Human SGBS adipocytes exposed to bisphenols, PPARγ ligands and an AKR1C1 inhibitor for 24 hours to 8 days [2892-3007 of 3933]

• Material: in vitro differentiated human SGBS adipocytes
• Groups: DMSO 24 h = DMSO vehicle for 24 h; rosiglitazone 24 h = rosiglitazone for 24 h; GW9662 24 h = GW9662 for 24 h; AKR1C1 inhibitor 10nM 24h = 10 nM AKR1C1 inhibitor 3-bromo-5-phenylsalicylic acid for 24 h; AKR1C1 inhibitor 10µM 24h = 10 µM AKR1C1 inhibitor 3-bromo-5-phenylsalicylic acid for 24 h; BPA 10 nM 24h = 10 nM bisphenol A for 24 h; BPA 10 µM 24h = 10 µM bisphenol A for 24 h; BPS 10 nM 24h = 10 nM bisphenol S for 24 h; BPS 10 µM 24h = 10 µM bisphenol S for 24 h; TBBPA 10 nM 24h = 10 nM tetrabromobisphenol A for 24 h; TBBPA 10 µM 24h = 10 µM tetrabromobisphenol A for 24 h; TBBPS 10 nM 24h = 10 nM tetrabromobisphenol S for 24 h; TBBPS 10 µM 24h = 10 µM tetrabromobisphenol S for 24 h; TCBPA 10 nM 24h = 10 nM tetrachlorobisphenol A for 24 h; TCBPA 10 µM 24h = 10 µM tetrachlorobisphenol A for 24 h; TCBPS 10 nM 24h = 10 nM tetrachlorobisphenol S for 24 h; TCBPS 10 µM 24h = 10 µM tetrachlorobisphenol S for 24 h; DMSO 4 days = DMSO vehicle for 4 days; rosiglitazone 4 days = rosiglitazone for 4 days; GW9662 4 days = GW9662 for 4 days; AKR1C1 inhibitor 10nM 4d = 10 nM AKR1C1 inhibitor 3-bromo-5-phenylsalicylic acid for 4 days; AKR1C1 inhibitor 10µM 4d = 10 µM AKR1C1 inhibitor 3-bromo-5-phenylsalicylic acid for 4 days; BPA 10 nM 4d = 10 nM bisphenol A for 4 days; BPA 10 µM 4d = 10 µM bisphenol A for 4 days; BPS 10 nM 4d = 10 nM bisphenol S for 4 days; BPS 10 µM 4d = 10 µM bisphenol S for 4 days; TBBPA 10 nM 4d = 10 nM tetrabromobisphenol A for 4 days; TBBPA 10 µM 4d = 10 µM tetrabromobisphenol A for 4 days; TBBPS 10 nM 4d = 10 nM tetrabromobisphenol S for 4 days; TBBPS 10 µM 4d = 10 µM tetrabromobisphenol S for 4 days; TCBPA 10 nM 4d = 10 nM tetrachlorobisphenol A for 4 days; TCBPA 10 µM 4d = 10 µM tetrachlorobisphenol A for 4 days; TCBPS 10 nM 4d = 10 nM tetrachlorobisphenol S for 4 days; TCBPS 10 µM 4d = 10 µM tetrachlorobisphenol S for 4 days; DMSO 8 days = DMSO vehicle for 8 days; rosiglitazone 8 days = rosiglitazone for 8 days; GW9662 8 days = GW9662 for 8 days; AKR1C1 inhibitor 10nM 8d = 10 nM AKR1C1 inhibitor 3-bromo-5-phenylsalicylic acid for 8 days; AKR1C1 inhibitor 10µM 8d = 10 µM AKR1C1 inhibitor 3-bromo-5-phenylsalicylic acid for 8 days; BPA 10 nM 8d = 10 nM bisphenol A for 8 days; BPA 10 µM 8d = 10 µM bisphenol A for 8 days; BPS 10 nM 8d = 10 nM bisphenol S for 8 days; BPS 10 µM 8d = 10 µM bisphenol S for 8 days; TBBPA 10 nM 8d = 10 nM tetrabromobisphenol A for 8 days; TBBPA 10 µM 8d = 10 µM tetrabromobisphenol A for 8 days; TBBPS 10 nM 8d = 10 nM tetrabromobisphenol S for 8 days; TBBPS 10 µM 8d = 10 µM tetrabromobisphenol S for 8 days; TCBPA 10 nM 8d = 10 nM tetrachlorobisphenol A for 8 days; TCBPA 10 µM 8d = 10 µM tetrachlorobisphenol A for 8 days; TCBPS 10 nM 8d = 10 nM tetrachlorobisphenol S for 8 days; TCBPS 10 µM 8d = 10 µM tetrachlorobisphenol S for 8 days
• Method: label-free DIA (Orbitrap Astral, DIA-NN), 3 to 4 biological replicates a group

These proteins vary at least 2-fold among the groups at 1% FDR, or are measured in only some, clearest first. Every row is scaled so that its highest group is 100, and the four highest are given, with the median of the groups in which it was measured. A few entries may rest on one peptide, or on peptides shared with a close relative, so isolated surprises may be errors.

gene,accession,levels
FBXO42,Q6P3S6,"TCBPA 10 µM 8d (100), TBBPA 10 µM 8d (94), DMSO 24 h (90), TBBPA 10 µM 4d (84), median of 51 (62)"
MCC,P23508,"TCBPA 10 µM 8d (100), TCBPA 10 µM 4d (80), TBBPA 10 µM 8d (80), BPA 10 µM 8d (77), median of 51 (58)"
KEAP1,Q14145,"GW9662 8 days (100), GW9662 4 days (96), AKR1C1 inhibitor 10nM 8d (94), AKR1C1 inhibitor 10µM 4d (92), median of 51 (79)"
SNX24,Q9Y343,"TBBPA 10 µM 8d (100), AKR1C1 inhibitor 10nM 8d (91), AKR1C1 inhibitor 10µM 8d (86), BPS 10 µM 8d (85), median of 50 (60)"
SH3BP5L,Q7L8J4,"TCBPS 10 nM 4d (100), DMSO 24 h (97), BPA 10 µM 8d (89), TBBPS 10 nM 8d (83), median of 51 (69)"
GALNS,P34059,"BPA 10 µM 24h (100), TBBPA 10 nM 24h (89), TCBPA 10 nM 24h (85), TBBPA 10 µM 24h (85), median of 51 (72)"
AK2,P54819,"TBBPS 10 µM 8d (100), TBBPS 10 µM 4d (92), TCBPS 10 µM 4d (91), BPS 10 nM 4d (86), median of 51 (65)"
RAC2,P15153,"TCBPA 10 µM 4d (100), TCBPA 10 µM 8d (98), GW9662 24 h (94), BPS 10 nM 24h (92), median of 51 (76)"
HSD17B13,Q7Z5P4,"TBBPS 10 nM 8d (100), TCBPS 10 nM 8d (81), TBBPA 10 nM 8d (79), BPS 10 µM 8d (78), median of 30 (50)"
MT-ND6,P03923,"TCBPS 10 nM 24h (100), BPS 10 µM 4d (91), TBBPS 10 nM 24h (89), TCBPA 10 µM 24h (87), median of 51 (69)"
ATXN7L3B,Q96GX2,"TBBPS 10 nM 8d (100), TCBPS 10 nM 8d (95), BPS 10 µM 8d (93), BPS 10 nM 4d (86), median of 48 (61)"
H1-4,P10412,"TCBPA 10 nM 8d (100), DMSO 4 days (100), TCBPS 10 nM 8d (97), GW9662 4 days (91), median of 51 (71)"
GABARAP,O95166,"rosiglitazone 24 h (100), TCBPS 10 nM 24h (97), rosiglitazone 8 days (95), AKR1C1 inhibitor 10nM 24h (94), median of 51 (64)"
AQR,O60306,"DMSO 24 h (100), AKR1C1 inhibitor 10µM 24h (93), TCBPA 10 µM 4d (89), TBBPS 10 µM 24h (89), median of 51 (71)"
SLC16A2,P36021,"DMSO 24 h (100), GW9662 24 h (92), rosiglitazone 24 h (89), DMSO 8 days (85), median of 51 (75)"
GFRA1,P56159,"BPA 10 nM 8d (100), BPS 10 nM 8d (88), TBBPA 10 µM 8d (80), TCBPA 10 µM 8d (79), median of 51 (47)"
OR4K3,Q96R72,"TBBPS 10 µM 8d (100), BPA 10 µM 8d (79), AKR1C1 inhibitor 10nM 8d (76), TCBPA 10 nM 8d (75), median of 40 (58)"
TUBA4B,Q9H853,"AKR1C1 inhibitor 10nM 8d (100), TBBPA 10 nM 8d (86), TCBPS 10 nM 8d (86), TBBPS 10 nM 8d (85), median of 51 (72)"
SCAF4,O95104,"GW9662 24 h (100), DMSO 24 h (95), rosiglitazone 24 h (92), rosiglitazone 8 days (82), median of 51 (63)"
ZGPAT,Q8N5A5,"TBBPS 10 µM 4d (100), rosiglitazone 4 days (90), TCBPS 10 µM 4d (87), rosiglitazone 8 days (85), median of 51 (71)"
ATP5MG,O75964,"TBBPA 10 µM 8d (100), AKR1C1 inhibitor 10µM 8d (100), AKR1C1 inhibitor 10nM 8d (96), TCBPS 10 µM 8d (92), median of 51 (72)"
ARMC9,Q7Z3E5,"TBBPA 10 µM 8d (100), BPA 10 nM 8d (71), BPS 10 nM 8d (70), TCBPA 10 µM 4d (68), median of 50 (44)"
CKS1B,P61024,"BPS 10 µM 4d (100), BPS 10 µM 24h (91), TBBPS 10 nM 24h (88), TCBPA 10 nM 24h (87), median of 51 (63)"
CSGALNACT2,Q8N6G5,"TBBPA 10 µM 8d (100), DMSO 24 h (61), TBBPA 10 µM 4d (60), TCBPA 10 µM 8d (55), median of 46 (37)"
PRKD2,Q9BZL6,"TBBPA 10 µM 8d (100), AKR1C1 inhibitor 10µM 24h (98), BPS 10 nM 8d (97), BPA 10 µM 4d (92), median of 51 (73)"
CENPV,Q7Z7K6,"TBBPA 10 µM 8d (100), TCBPA 10 µM 4d (88), TCBPA 10 µM 8d (84), TCBPA 10 nM 24h (76), median of 51 (57)"
AP5M1,Q9H0R1,"BPA 10 nM 8d (100), TCBPS 10 nM 8d (96), AKR1C1 inhibitor 10nM 8d (95), TBBPA 10 nM 8d (91), median of 51 (73)"
ADCY2,Q08462,"AKR1C1 inhibitor 10µM 8d (100), TCBPS 10 µM 8d (99), TBBPS 10 µM 8d (88), BPA 10 µM 8d (88), median of 51 (50)"
ATF7,P17544,"GW9662 24 h (100), rosiglitazone 24 h (97), DMSO 24 h (96), AKR1C1 inhibitor 10µM 24h (89), median of 51 (72)"
CDR2,Q01850,"TBBPA 10 µM 8d (100), TCBPA 10 µM 8d (63), rosiglitazone 24 h (60), TBBPA 10 µM 4d (57), median of 51 (43)"
HDAC3,O15379,"DMSO 24 h (100), rosiglitazone 24 h (97), GW9662 24 h (94), AKR1C1 inhibitor 10nM 24h (83), median of 51 (58)"
RNF141,Q8WVD5,"TBBPS 10 µM 8d (100), AKR1C1 inhibitor 10µM 4d (98), TCBPA 10 nM 4d (97), TCBPS 10 µM 8d (96), median of 51 (77)"
GLDN,Q6ZMI3,"rosiglitazone 24 h (100), rosiglitazone 4 days (94), TCBPA 10 µM 8d (90), TCBPA 10 µM 4d (90), median of 42 (49)"
MAP2K7,O14733,"rosiglitazone 8 days (100), TCBPS 10 µM 8d (98), TBBPS 10 µM 8d (92), rosiglitazone 4 days (88), median of 51 (67)"
NFU1,Q9UMS0,"TBBPS 10 µM 8d (100), BPA 10 nM 24h (79), TCBPS 10 µM 8d (77), rosiglitazone 8 days (75), median of 51 (43)"
DCUN1D5,Q9BTE7,"TBBPA 10 µM 8d (100), TCBPA 10 µM 8d (99), rosiglitazone 8 days (91), rosiglitazone 24 h (91), median of 51 (67)"
HSPA12B,Q96MM6,"TBBPS 10 nM 8d (100), GW9662 4 days (99), TBBPA 10 nM 8d (98), GW9662 8 days (94), median of 31 (42)"
RFFL,Q8WZ73,"TBBPA 10 µM 8d (100), AKR1C1 inhibitor 10nM 8d (99), TCBPS 10 µM 4d (92), TBBPA 10 µM 4d (91), median of 51 (63)"
LEPROTL1,O95214,"TBBPA 10 µM 8d (100), rosiglitazone 8 days (76), rosiglitazone 24 h (70), TCBPS 10 nM 24h (59), median of 51 (42)"
CERS6,Q6ZMG9,"TBBPA 10 µM 8d (100), TBBPS 10 nM 8d (89), BPA 10 nM 8d (88), DMSO 24 h (87), median of 51 (63)"
NME2P1,O60361,"rosiglitazone 24 h (100), rosiglitazone 4 days (72), DMSO 8 days (68), TCBPS 10 µM 24h (66), median of 51 (48)"
TMEM234,Q8WY98,"DMSO 24 h (100), rosiglitazone 24 h (88), BPA 10 nM 24h (82), rosiglitazone 8 days (74), median of 51 (48)"
WDFY2,Q96P53,"TBBPA 10 µM 8d (100), TCBPA 10 µM 4d (78), TCBPA 10 µM 8d (66), TCBPA 10 nM 8d (65), median of 51 (53)"
EIF1AX,P47813,"TBBPA 10 µM 8d (100), TCBPA 10 µM 4d (89), TBBPA 10 µM 4d (87), BPS 10 nM 24h (77), median of 51 (65)"
IMP3,Q9NV31,"AKR1C1 inhibitor 10µM 24h (100), AKR1C1 inhibitor 10nM 24h (99), TBBPA 10 µM 8d (57), TCBPS 10 nM 24h (53), median of 51 (41)"
MEIOC,A2RUB1,"TBBPS 10 nM 8d (100), TCBPS 10 nM 8d (94), GW9662 8 days (84), TCBPA 10 nM 8d (84), median of 41 (49)"
ZC3H13,Q5T200,"AKR1C1 inhibitor 10nM 24h (100), TBBPS 10 nM 24h (93), TCBPS 10 nM 24h (92), TBBPS 10 µM 24h (86), median of 50 (44)"
CCDC69,A6NI79,"AKR1C1 inhibitor 10nM 24h (100), AKR1C1 inhibitor 10µM 24h (93), BPS 10 nM 8d (62), GW9662 8 days (61), median of 51 (43)"
FMO4,P31512,"BPS 10 nM 8d (100), GW9662 8 days (95), AKR1C1 inhibitor 10nM 8d (93), BPA 10 µM 8d (93), median of 48 (61)"
PPFIBP2,Q8ND30,"rosiglitazone 8 days (100), BPA 10 µM 24h (76), DMSO 24 h (76), GW9662 24 h (74), median of 51 (63)"
SFXN2,Q96NB2,"TBBPA 10 µM 8d (100), TBBPA 10 µM 4d (84), TCBPA 10 µM 8d (78), TCBPA 10 µM 4d (78), median of 51 (57)"
BUD31,P41223,"TCBPA 10 µM 4d (100), TBBPA 10 µM 4d (95), TCBPA 10 µM 8d (94), TCBPS 10 µM 24h (86), median of 51 (67)"
PRICKLE2,Q7Z3G6,"TBBPS 10 µM 4d (100), BPA 10 µM 4d (98), TCBPS 10 µM 4d (97), AKR1C1 inhibitor 10µM 8d (96), median of 51 (86)"
GRB14,Q14449,"AKR1C1 inhibitor 10nM 8d (100), GW9662 8 days (95), TCBPS 10 µM 8d (83), DMSO 8 days (82), median of 49 (52)"
RWDD2B,P57060,"GW9662 24 h (100), rosiglitazone 24 h (100), TBBPA 10 µM 24h (99), rosiglitazone 8 days (98), median of 51 (83)"
SLC11A2,P49281,"TBBPA 10 µM 8d (100), BPA 10 µM 8d (82), TBBPA 10 nM 4d (74), BPA 10 nM 8d (72), median of 51 (56)"
TMUB2,Q71RG4,"rosiglitazone 8 days (100), TBBPA 10 µM 8d (88), rosiglitazone 4 days (81), GW9662 24 h (80), median of 51 (66)"
DNAJC5,Q9H3Z4,"TBBPA 10 µM 8d (100), rosiglitazone 24 h (98), AKR1C1 inhibitor 10µM 24h (89), TCBPA 10 nM 24h (88), median of 51 (72)"
CRTC1,Q6UUV9,"DMSO 24 h (100), rosiglitazone 24 h (94), GW9662 24 h (92), TBBPS 10 µM 24h (90), median of 51 (77)"
CHST12,Q9NRB3,"TBBPA 10 nM 24h (100), rosiglitazone 24 h (97), BPA 10 µM 24h (95), DMSO 24 h (94), median of 51 (68)"
MFSD11,O43934,"BPS 10 nM 4d (100), TBBPS 10 nM 8d (79), TCBPA 10 nM 4d (75), TBBPS 10 nM 4d (72), median of 51 (54)"
GET1,O00258,"TBBPA 10 µM 8d (100), AKR1C1 inhibitor 10nM 8d (92), TCBPA 10 µM 4d (91), TBBPA 10 µM 4d (89), median of 51 (78)"
ELP5,Q8TE02,"TBBPA 10 nM 24h (100), BPA 10 µM 24h (100), BPS 10 nM 24h (98), TBBPS 10 µM 24h (98), median of 51 (67)"
SLC8B1,Q6J4K2,"BPA 10 nM 8d (100), TBBPA 10 µM 8d (93), TCBPS 10 nM 8d (92), TBBPA 10 nM 8d (92), median of 51 (66)"
CFAP418,Q96NL8,"TCBPS 10 nM 8d (100), GW9662 8 days (99), DMSO 8 days (92), TBBPA 10 nM 8d (86), median of 43 (50)"
LAIR1,Q6GTX8,"GW9662 4 days (100), AKR1C1 inhibitor 10nM 4d (97), BPA 10 nM 24h (97), DMSO 24 h (95), median of 51 (72)"
PPIL4,Q8WUA2,"TBBPA 10 µM 8d (100), TBBPA 10 µM 4d (96), TCBPA 10 µM 4d (92), GW9662 24 h (87), median of 51 (71)"
PET117,Q6UWS5,"rosiglitazone 8 days (100), rosiglitazone 4 days (86), TBBPS 10 nM 24h (84), TCBPS 10 µM 4d (75), median of 51 (61)"
DPH2,Q9BQC3,"rosiglitazone 8 days (100), BPS 10 µM 24h (96), TCBPS 10 µM 8d (91), TBBPA 10 µM 24h (88), median of 51 (69)"
MT-ND2,P03891,"BPS 10 µM 24h (100), TBBPS 10 µM 4d (100), TCBPS 10 nM 4d (100), GW9662 4 days (99), median of 51 (84)"
DDAH1,O94760,"TBBPS 10 µM 8d (100), TBBPA 10 µM 4d (90), TCBPA 10 nM 4d (85), BPA 10 nM 4d (83), median of 51 (59)"
DDIT4,Q9NX09,"TBBPA 10 µM 24h (100), TCBPA 10 nM 24h (70), TCBPA 10 µM 8d (70), rosiglitazone 4 days (59), median of 36 (29)"
SCGB2A1,O75556,"TCBPA 10 nM 4d (100), TCBPA 10 µM 4d (88), BPS 10 nM 4d (30)"
ENPP2,Q13822,"TBBPA 10 µM 8d (100), BPS 10 nM 8d (60), TCBPA 10 µM 8d (60), DMSO 8 days (57), median of 45 (35)"
NAP1L1,P55209,"TBBPA 10 µM 8d (100), TBBPA 10 nM 4d (86), BPS 10 µM 4d (82), TCBPS 10 nM 4d (81), median of 51 (71)"
MTFMT,Q96DP5,"TCBPA 10 µM 8d (100), TBBPA 10 µM 4d (89), GW9662 8 days (80), BPS 10 nM 8d (80), median of 51 (63)"
SRGN,P10124,"DMSO 4 days (100), GW9662 4 days (94), AKR1C1 inhibitor 10nM 24h (76), rosiglitazone 4 days (74), median of 51 (57)"
TPST1,O60507,"TCBPA 10 µM 4d (100), TBBPA 10 µM 4d (100), TCBPA 10 µM 8d (92), TCBPA 10 nM 24h (84), median of 51 (66)"
AGTPBP1,Q9UPW5,"TCBPS 10 nM 8d (100), TBBPS 10 nM 8d (99), BPA 10 µM 8d (97), BPA 10 µM 4d (95), median of 51 (75)"
FBXL4,Q9UKA2,"AKR1C1 inhibitor 10nM 8d (100), BPS 10 µM 8d (93), AKR1C1 inhibitor 10µM 8d (91), TBBPA 10 nM 8d (90), median of 51 (69)"
RGS10,O43665,"TBBPA 10 µM 8d (100), TCBPA 10 µM 8d (83), TBBPA 10 µM 4d (68), TCBPA 10 µM 4d (68), median of 51 (54)"
LURAP1L,Q8IV03,"TBBPA 10 µM 8d (100), DMSO 24 h (71), GW9662 24 h (65), DMSO 4 days (58), median of 50 (41)"
IL17RA,Q96F46,"TBBPA 10 nM 24h (100), TCBPA 10 nM 24h (96), BPS 10 µM 24h (96), BPS 10 nM 24h (95), median of 51 (72)"
SLC36A1,Q7Z2H8,"TBBPA 10 µM 8d (100), BPA 10 nM 8d (84), AKR1C1 inhibitor 10nM 8d (84), TCBPA 10 nM 8d (83), median of 51 (52)"
ZCCHC8,Q6NZY4,"TBBPA 10 µM 8d (100), rosiglitazone 24 h (71), TCBPA 10 µM 4d (65), TBBPA 10 µM 4d (65), median of 51 (45)"
PRSS23,O95084,"BPA 10 nM 8d (100), BPS 10 nM 24h (96), BPS 10 nM 8d (95), AKR1C1 inhibitor 10nM 24h (94), median of 51 (64)"
TMEM167A,Q8TBQ9,"TBBPA 10 µM 8d (100), TCBPA 10 µM 8d (68), TBBPA 10 µM 4d (66), TCBPA 10 µM 4d (65), median of 51 (49)"
TPCN1,Q9ULQ1,"TCBPS 10 nM 8d (100), BPA 10 nM 8d (99), BPA 10 µM 8d (91), TBBPS 10 nM 8d (90), median of 51 (63)"
PEA15,Q15121,"DMSO 4 days (100), BPS 10 nM 8d (90), BPA 10 nM 24h (88), DMSO 8 days (88), median of 51 (56)"
MOB3C,Q70IA8,"TCBPS 10 µM 8d (100), TBBPS 10 µM 8d (93), BPS 10 nM 4d (85), TBBPS 10 µM 4d (79), median of 51 (56)"
FABP3,P05413,"rosiglitazone 8 days (100), TBBPA 10 µM 8d (90), TCBPA 10 µM 8d (83), TBBPA 10 µM 4d (81), median of 51 (58)"
CRNKL1,Q9BZJ0,"TCBPA 10 µM 4d (100), TBBPA 10 µM 4d (95), TBBPS 10 nM 24h (84), TBBPS 10 µM 24h (83), median of 51 (65)"
PFN2,P35080,"TBBPA 10 µM 8d (100), TBBPA 10 µM 4d (87), TCBPA 10 µM 4d (87), DMSO 24 h (81), median of 51 (67)"
SAC3D1,A6NKF1,"BPS 10 µM 24h (100), rosiglitazone 8 days (96), TCBPS 10 nM 24h (92), TBBPA 10 nM 24h (92), median of 51 (67)"
TNIK,Q9UKE5,"TBBPA 10 µM 8d (100), BPA 10 µM 8d (82), DMSO 8 days (72), TBBPA 10 nM 24h (61), median of 51 (45)"
SGTA,O43765,"BPA 10 nM 4d (100), TBBPA 10 nM 4d (95), TCBPA 10 nM 4d (89), TBBPS 10 µM 8d (88), median of 51 (51)"
COA3,Q9Y2R0,"rosiglitazone 4 days (100), rosiglitazone 8 days (98), TBBPS 10 µM 4d (96), TBBPS 10 µM 8d (96), median of 51 (74)"
ZCCHC17,Q9NP64,"GW9662 24 h (100), rosiglitazone 8 days (95), BPS 10 nM 24h (92), DMSO 24 h (92), median of 51 (65)"
MPDU1,O75352,"TBBPA 10 µM 8d (100), BPS 10 µM 8d (72), TCBPS 10 µM 8d (72), rosiglitazone 8 days (69), median of 51 (53)"
PSMB10,P40306,"TBBPA 10 µM 8d (100), TCBPA 10 µM 8d (93), TCBPA 10 µM 4d (79), DMSO 24 h (78), median of 51 (60)"
ITGB2,P05107,"BPA 10 µM 8d (100), BPA 10 nM 8d (82), AKR1C1 inhibitor 10nM 8d (61), BPS 10 µM 8d (59), median of 36 (44)"
WRNIP1,Q96S55,"DMSO 4 days (100), TBBPA 10 µM 8d (99), BPS 10 nM 8d (99), GW9662 8 days (96), median of 51 (74)"
NGDN,Q8NEJ9,"AKR1C1 inhibitor 10µM 24h (100), TCBPS 10 nM 24h (78), GW9662 24 h (77), TBBPS 10 µM 24h (76), median of 51 (54)"
DNM1,Q05193,"TCBPA 10 µM 8d (100), TCBPS 10 µM 24h (88), TCBPA 10 µM 24h (87), TBBPA 10 µM 24h (83), median of 51 (58)"
ADIRF,Q15847,"TBBPA 10 µM 8d (100), TBBPS 10 µM 8d (79), rosiglitazone 8 days (78), rosiglitazone 24 h (75), median of 50 (49)"
YIPF1,Q9Y548,"TBBPA 10 µM 8d (100), TCBPA 10 µM 8d (84), AKR1C1 inhibitor 10µM 8d (83), AKR1C1 inhibitor 10nM 8d (82), median of 51 (62)"
TAGLN2,P37802,"BPS 10 µM 24h (100), TCBPS 10 nM 24h (97), AKR1C1 inhibitor 10nM 24h (95), AKR1C1 inhibitor 10µM 24h (95), median of 51 (69)"
SLC25A21,Q9BQT8,"TBBPA 10 µM 8d (100), AKR1C1 inhibitor 10µM 8d (64), AKR1C1 inhibitor 10nM 8d (61), TBBPA 10 nM 8d (61), median of 51 (49)"
RGS12,O14924,"BPA 10 µM 8d (100), BPS 10 nM 8d (97), AKR1C1 inhibitor 10µM 8d (93), TCBPS 10 nM 8d (93), median of 50 (69)"
CLDN15,P56746,"DMSO 8 days (100), BPS 10 nM 24h (96), AKR1C1 inhibitor 10nM 24h (83), TCBPS 10 nM 24h (83), median of 47 (50)"
ZDHHC3,Q9NYG2,"rosiglitazone 8 days (100), TCBPS 10 µM 24h (97), BPA 10 µM 24h (94), AKR1C1 inhibitor 10µM 24h (94), median of 51 (75)"
EDEM1,Q92611,"TCBPA 10 µM 8d (100), TBBPA 10 µM 8d (96), TCBPA 10 µM 4d (90), TBBPA 10 µM 24h (76), median of 51 (46)"
DYNLT3,P51808,"DMSO 8 days (100), TBBPA 10 µM 8d (86), rosiglitazone 24 h (77), BPA 10 µM 8d (70), median of 51 (54)"
KRR1,Q13601,"AKR1C1 inhibitor 10µM 24h (100), AKR1C1 inhibitor 10nM 24h (96), TBBPS 10 nM 24h (69), TCBPA 10 nM 24h (68), median of 51 (54)"
AP5S1,Q9NUS5,"DMSO 24 h (100), TCBPS 10 nM 8d (97), AKR1C1 inhibitor 10µM 8d (93), rosiglitazone 24 h (92), median of 51 (80)"
TLE5,Q08117,"AKR1C1 inhibitor 10µM 8d (100), AKR1C1 inhibitor 10µM 4d (94), BPA 10 nM 24h (93), DMSO 4 days (92), median of 50 (66)"